== Whole-cell proteome of wild-type and Tim8b-knockout human HEK293 cells with and without MG132 ==

Whole lysates of human HEK293 cells, either wild type or lacking the small TIM chaperone Tim8b (TIMM8B) of the mitochondrial intermembrane space, were compared with and without the proteasome inhibitor MG132. Blocking the proteasome lets rapidly degraded, ubiquitinated proteins accumulate. The experiment asks whether mitochondrial proteins whose assembly depends on Tim8b are cleared by the proteasome when it is missing.

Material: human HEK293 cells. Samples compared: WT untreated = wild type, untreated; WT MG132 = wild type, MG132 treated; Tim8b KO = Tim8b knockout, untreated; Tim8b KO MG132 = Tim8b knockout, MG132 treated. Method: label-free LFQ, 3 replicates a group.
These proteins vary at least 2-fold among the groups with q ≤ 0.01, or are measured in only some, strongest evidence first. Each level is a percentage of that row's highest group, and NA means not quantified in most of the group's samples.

TSC22D3, TSC22 domain family protein 3: WT untreated = 19, WT MG132 = 100, Tim8b KO = 13, Tim8b KO MG132 = 96
PTOV1, Prostate tumor-overexpressed gene 1 protein: WT untreated = 23, WT MG132 = 98, Tim8b KO = 21, Tim8b KO MG132 = 100
ZCCHC12, Zinc finger CCHC domain-containing protein 12: WT untreated = 13, WT MG132 = 100, Tim8b KO = NA, Tim8b KO MG132 = 32
AKIRIN2, Akirin-2: WT untreated = 21, WT MG132 = 94, Tim8b KO = NA, Tim8b KO MG132 = 100
JUN, Transcription factor Jun: WT untreated = 17, WT MG132 = 100, Tim8b KO = 17, Tim8b KO MG132 = 56
ZNF711, Zinc finger protein 711: WT untreated = 31, WT MG132 = 100, Tim8b KO = 22, Tim8b KO MG132 = 69
ZMYND19, Zinc finger MYND domain-containing protein 19: WT untreated = 27, WT MG132 = 100, Tim8b KO = 24, Tim8b KO MG132 = 52
CHCHD2/CHCHD2P9, Coiled-coil-helix-coiled-coil-helix domain-containing protein 2: WT untreated = 100, WT MG132 = 40, Tim8b KO = 88, Tim8b KO MG132 = 45
TMBIM6, Bax inhibitor 1: WT untreated = 22, WT MG132 = 100, Tim8b KO = 21, Tim8b KO MG132 = 93
PCK2, Phosphoenolpyruvate carboxykinase [GTP], mitochondrial: WT untreated = 42, WT MG132 = 43, Tim8b KO = 100, Tim8b KO MG132 = 91
CTNNB1, Catenin beta-1: WT untreated = 51, WT MG132 = 100, Tim8b KO = 43, Tim8b KO MG132 = 92
RNF187, E3 ubiquitin-protein ligase RNF187: WT untreated = 27, WT MG132 = 79, Tim8b KO = NA, Tim8b KO MG132 = 100
TSPYL1, Testis-specific Y-encoded-like protein 1: WT untreated = 40, WT MG132 = 98, Tim8b KO = 34, Tim8b KO MG132 = 100
MED10, Mediator of RNA polymerase II transcription subunit 10: WT untreated = 44, WT MG132 = 100, Tim8b KO = 42, Tim8b KO MG132 = 78
CCDC138, Coiled-coil domain-containing protein 138: WT untreated = 43, WT MG132 = NA, Tim8b KO = 86, Tim8b KO MG132 = 100
NUSAP1, Nucleolar and spindle-associated protein 1: WT untreated = 49, WT MG132 = 100, Tim8b KO = 45, Tim8b KO MG132 = 88
KLHL15, Kelch-like protein 15: WT untreated = 54, WT MG132 = 100, Tim8b KO = 45, Tim8b KO MG132 = 74
SINHCAF, SIN3-HDAC complex-associated factor: WT untreated = 46, WT MG132 = 100, Tim8b KO = 45, Tim8b KO MG132 = 66
CENPF, Centromere protein F: WT untreated = 48, WT MG132 = 100, Tim8b KO = 46, Tim8b KO MG132 = 84
AP1G2, AP-1 complex subunit gamma-like 2: WT untreated = 64, WT MG132 = 50, Tim8b KO = 93, Tim8b KO MG132 = 100

Rows that peak under MG132 include classic short-lived regulators such as TSC22D3, JUN, beta-catenin, AKIRIN2 and the E3 ligase RNF187. These rise in both genotypes. CHCHD2, a small intermembrane-space protein, is instead lower in both MG132-treated groups. PCK2 is higher in the knockout groups whether or not they were treated, but the knockout is a single engineered line, so this could partly reflect the clone.